# Proteome of human A549 cells infected with influenza A PR8 viruses carrying NS1 variants (rows 1–199 of 399)

Human A549 lung adenocarcinoma cells were mock-infected or infected for 24 h at MOI 3 with recombinant influenza A/PR/8/34 viruses that differ only in their NS1 protein. NS1 binds CPSF4, a subunit of the host cleavage and polyadenylation complex. Residues 103 and 106 set how strongly it binds (the S/I of wild-type PR8 weakly, F/M strongly enough to shut off host gene expression), and the G184R mutation abolishes the binding. The study found that wild-type PR8 NS1 retains weak CPSF4 binding, enough to cause alternative polyadenylation; this contrasts with the usual view that PR8 NS1 does not bind CPSF4. Some viruses also carry a mutation in the NS1 dsRNA-binding domain, which otherwise helps NS1 suppress innate immune sensing.

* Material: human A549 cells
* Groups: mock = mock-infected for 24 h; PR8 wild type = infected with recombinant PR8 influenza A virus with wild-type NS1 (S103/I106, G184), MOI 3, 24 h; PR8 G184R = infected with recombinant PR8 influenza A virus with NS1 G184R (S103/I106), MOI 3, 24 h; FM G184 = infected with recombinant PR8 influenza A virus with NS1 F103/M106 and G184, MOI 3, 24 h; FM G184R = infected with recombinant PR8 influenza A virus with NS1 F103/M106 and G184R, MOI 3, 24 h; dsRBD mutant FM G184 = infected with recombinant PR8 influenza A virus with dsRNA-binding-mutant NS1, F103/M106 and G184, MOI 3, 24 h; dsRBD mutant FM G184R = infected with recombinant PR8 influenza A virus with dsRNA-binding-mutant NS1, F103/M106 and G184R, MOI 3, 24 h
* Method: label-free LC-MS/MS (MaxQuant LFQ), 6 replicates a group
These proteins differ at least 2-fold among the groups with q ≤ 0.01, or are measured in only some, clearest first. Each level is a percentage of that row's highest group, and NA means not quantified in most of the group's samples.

Gene name	Matched species	mock	PR8 wild type	PR8 G184R	FM G184	FM G184R	dsRBD mutant FM G184	dsRBD mutant FM G184R
IFIT2	Homo sapiens	NA	22	32	<1	31	1	100
IFIT3	Homo sapiens	NA	32	75	<1	61	<1	100
IFIT1	Homo sapiens	NA	24	42	2	50	2	100
OASL	Homo sapiens	NA	27	21	<1	22	2	100
HERC5	Homo sapiens	4	100	40	3	27	3	48
PFKFB3	Homo sapiens	29	13	24	4	36	7	100
CDKN1A	Homo sapiens	4	3	19	NA	19	NA	100
SCD	Homo sapiens	100	14	6	6	4	11	10
CKS2	Homo sapiens	55	13	55	7	91	8	100
POLDIP3	Homo sapiens	84	39	72	13	68	59	100
HMOX1	Homo sapiens	33	21	33	14	45	15	100
NRCAM	Homo sapiens	100	2	7	NA	7	4	10
ZNF574	Homo sapiens	13	15	45	5	46	9	100
ISG20	Homo sapiens	NA	38	32	7	26	6	100
PTGS2	Homo sapiens	38	22	60	10	65	19	100
HSPA1A/HSPA1B	Homo sapiens	21	34	59	23	78	25	100
RSAD2	Homo sapiens	NA	2	4	NA	3	NA	100
DNAJB1	Homo sapiens	28	39	58	22	82	26	100
SDC4	Homo sapiens	11	28	36	15	39	30	100
MX1	Homo sapiens	NA	100	47	NA	39	8	59
APOL2	Homo sapiens	18	54	51	16	53	19	100
BAG3	Homo sapiens	28	54	74	25	92	28	100
FTL	Homo sapiens	16	32	47	54	46	42	100
NS	Influenza A virus	NA	97	80	100	64	64	26
RIGI	Homo sapiens	15	100	94	7	56	13	71
TRIM26	Homo sapiens	51	38	33	9	41	17	100
PA	Influenza A virus	NA	57	92	84	100	84	28
MORF4L2	Homo sapiens	33	28	42	14	51	15	100
FTH1	Homo sapiens	19	48	53	88	52	57	100
MLPH	Homo sapiens	100	7	17	8	22	11	32
HSPB1	Homo sapiens	36	45	64	35	89	32	100
ANGPTL4	Homo sapiens	14	43	39	16	32	18	100
NUCB1	Homo sapiens	100	63	47	31	55	26	96
PB2	Influenza A virus	NA	54	92	60	100	84	37
UBE2C	Homo sapiens	100	67	69	21	73	27	31
TRIM21	Homo sapiens	12	40	47	11	43	16	100
M	Influenza A virus	NA	72	84	93	100	64	39
FADS2	Homo sapiens	100	45	27	26	23	31	34
PB1	Influenza A virus	NA	51	85	61	100	75	39
DSP	Homo sapiens	100	40	42	21	39	27	49
TYMS	Homo sapiens	100	41	19	37	20	27	43
STAT3	Homo sapiens	100	54	59	30	60	30	57
HSPB8	Homo sapiens	16	25	71	26	100	18	56
SERPINE1	Homo sapiens	39	63	54	21	51	53	100
TRIM28	Homo sapiens	100	61	75	36	80	44	87
UBE2L6	Homo sapiens	22	48	48	NA	42	16	100
DNAJB6	Homo sapiens	35	20	52	17	75	16	100
TERF2IP	Homo sapiens	37	47	77	25	87	25	100
CCN1	Homo sapiens	16	38	43	19	45	17	100
PHLDA3	Homo sapiens	9	NA	NA	NA	11	NA	100
ZNFX1	Homo sapiens	22	20	56	NA	43	23	100
FAR1	Homo sapiens	100	49	42	30	38	25	24
B2M	Homo sapiens	24	73	76	45	66	51	100
HSPH1	Homo sapiens	45	62	82	41	100	44	92
CYP24A1	Homo sapiens	100	30	27	14	24	19	26
MAP1LC3B2/MAP1LC3B	Homo sapiens	28	53	94	41	100	34	68
HSPA6	Homo sapiens	30	35	51	47	100	41	86
SDC1	Homo sapiens	100	27	42	20	39	21	45
CCDC137	Homo sapiens	72	31	64	25	73	41	100
MAFG	Homo sapiens	25	27	32	14	32	12	100
AMOTL2	Homo sapiens	NA	12	16	NA	25	NA	100
WARS1	Homo sapiens	37	100	64	47	58	48	98
HA	Influenza A virus	NA	56	100	76	79	35	40
PCLAF	Homo sapiens	100	56	34	57	26	34	67
HEXIM1	Homo sapiens	39	57	84	34	100	33	70
RBM42	Homo sapiens	52	40	56	21	54	34	100
DDX56	Homo sapiens	100	38	63	21	64	36	62
SPP1	Homo sapiens	NA	27	38	35	40	100	15
TAF7	Homo sapiens	21	26	80	NA	95	20	100
ATAD2	Homo sapiens	100	27	20	17	22	NA	28
ZNF622	Homo sapiens	47	37	90	39	100	35	93
DNAJB4	Homo sapiens	33	53	83	30	100	34	54
PLAU	Homo sapiens	24	94	81	35	78	34	100
KCTD10	Homo sapiens	22	15	21	24	24	12	100
OGFR	Homo sapiens	39	53	74	40	77	44	100
CHTOP	Homo sapiens	82	44	100	21	70	81	79
SERPINH1	Homo sapiens	40	44	65	43	100	43	93
SOD2	Homo sapiens	33	71	79	53	73	50	100
ZC3H11A	Homo sapiens	36	41	51	26	59	33	100
GLG1	Homo sapiens	100	14	13	20	15	NA	24
MET	Homo sapiens	100	23	19	25	25	25	36
MKI67	Homo sapiens	100	45	47	47	44	46	54
P4HA2	Homo sapiens	100	36	35	24	41	26	84
CCNB2	Homo sapiens	100	22	54	30	60	23	52
DTX3L	Homo sapiens	38	100	70	31	49	30	52
KPNA2	Homo sapiens	100	67	81	45	76	45	93
DHFR	Homo sapiens	100	68	48	84	38	73	62
KIF2C	Homo sapiens	100	63	68	37	66	30	48
ZNF579	Homo sapiens	27	44	41	31	45	32	100
DNMT1	Homo sapiens	100	66	45	67	39	55	56
CDC123	Homo sapiens	100	43	41	39	35	29	53
HELLS	Homo sapiens	100	57	41	41	33	41	58
SPTY2D1	Homo sapiens	41	58	91	30	100	51	87
NRP2	Homo sapiens	100	44	46	31	57	35	94
KDM2A	Homo sapiens	49	49	59	31	65	35	100
TNS3	Homo sapiens	100	75	54	80	49	76	57
HPGD	Homo sapiens	100	50	38	43	38	39	51
JUNB	Homo sapiens	36	74	47	27	32	42	100
TPX2	Homo sapiens	100	54	64	37	62	40	86
IFIT5	Homo sapiens	42	49	100	48	92	47	91
MGAT2	Homo sapiens	55	31	39	28	43	30	100
PML	Homo sapiens	22	29	51	22	38	25	100
MORF4L1	Homo sapiens	76	35	41	29	34	24	100
RHPN2	Homo sapiens	100	54	45	38	40	25	67
LAMC1	Homo sapiens	100	18	19	29	17	40	55
UTP25	Homo sapiens	61	48	83	46	100	39	51
HLTF	Homo sapiens	100	45	29	31	23	40	52
BRD2	Homo sapiens	54	30	54	24	58	24	100
EPHA2	Homo sapiens	46	64	62	49	62	55	100
FANCI	Homo sapiens	100	60	37	51	41	48	57
BICC1	Homo sapiens	100	55	37	44	31	38	56
UTP14A	Homo sapiens	100	48	62	40	67	65	55
GABARAPL2	Homo sapiens	36	87	99	76	100	46	69
CEBPB	Homo sapiens	29	NA	20	NA	32	NA	100
YBX3	Homo sapiens	100	49	58	56	58	45	64
RNF113A	Homo sapiens	55	62	78	43	71	43	100
FOSL2	Homo sapiens	45	46	46	38	60	34	100
MARCKSL1	Homo sapiens	36	50	67	51	65	43	100
ATP6AP1	Homo sapiens	82	47	64	39	62	36	100
NRBP1	Homo sapiens	66	36	75	39	100	51	86
MTUS1	Homo sapiens	100	56	50	57	47	60	47
RSRC2	Homo sapiens	39	36	44	32	59	31	100
PELO	Homo sapiens	69	59	85	43	75	61	100
DLGAP5	Homo sapiens	100	29	31	39	39	41	32
IRGQ	Homo sapiens	51	52	64	55	66	44	100
NMES1	Homo sapiens	37	72	70	68	100	18	92
IFNL3	Homo sapiens	NA	NA	NA	NA	NA	21	100
MLF2	Homo sapiens	48	53	55	40	70	31	100
SMNDC1	Homo sapiens	53	36	53	35	64	44	100
PHLDA2	Homo sapiens	36	52	99	46	100	44	57
NOB1	Homo sapiens	100	46	65	41	60	43	56
MAD2L1	Homo sapiens	100	45	46	45	47	55	61
SQSTM1	Homo sapiens	89	79	97	66	94	50	100
HECTD1	Homo sapiens	100	43	33	25	37	38	38
TGOLN2	Homo sapiens	100	55	60	58	57	49	99
STOM	Homo sapiens	48	55	91	50	100	47	72
SDCBP	Homo sapiens	80	58	79	44	91	47	100
LAMTOR3	Homo sapiens	26	46	82	61	100	62	58
SLC30A1	Homo sapiens	50	56	70	35	53	43	100
EIF1AD	Homo sapiens	61	46	84	43	100	47	96
UBE2S	Homo sapiens	86	68	99	46	100	46	63
PCF11	Homo sapiens	47	100	60	33	61	43	66
CST3	Homo sapiens	29	NA	63	79	NA	100	NA
DHX8	Homo sapiens	93	52	67	39	100	59	66
SPAG5	Homo sapiens	100	38	43	46	34	38	28
TAP1	Homo sapiens	44	100	77	45	66	52	88
IWS1	Homo sapiens	91	44	37	45	48	39	100
ANTXR1	Homo sapiens	80	64	27	54	NA	100	66
JUN	Homo sapiens	NA	30	36	NA	31	33	100
IRS2	Homo sapiens	NA	60	46	NA	45	32	100
UNC13D	Homo sapiens	100	48	35	44	36	53	44
ZNF830	Homo sapiens	57	36	58	34	60	35	100
IRF2BP2	Homo sapiens	85	54	59	50	73	31	100
NCOA7	Homo sapiens	49	100	77	39	82	51	82
CCNB1	Homo sapiens	100	34	69	36	61	53	32
BPGM	Homo sapiens	33	49	100	NA	54	32	76
SFSWAP	Homo sapiens	100	44	50	53	34	38	96
GPC1	Homo sapiens	100	50	36	41	32	38	44
PLD3	Homo sapiens	100	50	37	37	36	49	83
POLE	Homo sapiens	100	45	35	46	37	40	51
SAMD9	Homo sapiens	NA	36	100	NA	62	NA	25
ZFP36L1	Homo sapiens	NA	38	NA	NA	22	NA	100
IMP3	Homo sapiens	56	61	98	46	100	45	99
CTTNBP2NL	Homo sapiens	54	42	57	48	80	51	100
TM9SF2	Homo sapiens	100	80	61	68	50	42	97
CCDC9	Homo sapiens	44	50	73	43	84	43	100
YTHDF2	Homo sapiens	100	69	67	45	88	49	73
SDE2	Homo sapiens	56	63	67	31	87	46	100
SMG8	Homo sapiens	58	64	85	48	100	56	68
BUD31	Homo sapiens	93	57	69	38	77	58	100
CSRP2	Homo sapiens	48	69	93	51	100	55	64
CDC45	Homo sapiens	100	40	31	42	30	35	32
PNO1	Homo sapiens	100	35	55	33	62	65	47
IRF2BPL	Homo sapiens	43	39	55	36	52	35	100
CIP2A	Homo sapiens	100	64	50	64	43	71	65
B4GALT5	Homo sapiens	100	79	75	68	64	55	35
CMC1	Homo sapiens	NA	78	100	63	NA	NA	17
PARP14	Homo sapiens	73	100	80	38	61	40	56
WBP2	Homo sapiens	63	61	73	66	74	39	100
ADO	Homo sapiens	51	42	61	50	64	50	100
UCK2	Homo sapiens	100	55	46	49	51	48	58
CA2	Homo sapiens	52	46	94	55	100	47	92
MAFK	Homo sapiens	44	39	50	37	50	43	100
PLK1	Homo sapiens	100	46	57	37	47	29	40
RFK	Homo sapiens	50	36	46	38	65	39	100
IDI1	Homo sapiens	90	68	100	48	87	64	53
STAU2	Homo sapiens	100	62	44	81	41	62	62
TDRD7	Homo sapiens	41	100	62	43	55	73	67
C1orf52	Homo sapiens	31	NA	34	NA	47	NA	100
CDC42EP4	Homo sapiens	57	40	50	40	60	45	100
RRM2	Homo sapiens	100	64	55	90	47	93	59
GRWD1	Homo sapiens	69	54	64	54	68	48	100
HMCES	Homo sapiens	100	46	NA	NA	35	53	70
SERF2	Homo sapiens	65	56	52	39	66	NA	100
NFKBIB	Homo sapiens	72	52	49	48	55	31	100
CGAS	Homo sapiens	53	100	62	51	49	39	58
ANKRD52	Homo sapiens	100	NA	NA	44	NA	45	30
PREPL	Homo sapiens	100	58	56	49	65	37	49
ECD	Homo sapiens	100	83	67	92	47	38	85

Interferon-stimulated proteins such as IFIT1, IFIT2, IFIT3, OASL and ISG20 are highest with the dsRNA-binding-mutant F/M G184R virus. They stay near baseline with both F/M G184 viruses, consistent with host shutoff when NS1 binds CPSF4 strongly, and are only moderately induced by the two S/I viruses. Stress chaperones (HSPA1A/B, DNAJB1, BAG3, HSPB1) follow a similar pattern, while viral NS1 and PA are not detected in mock cells.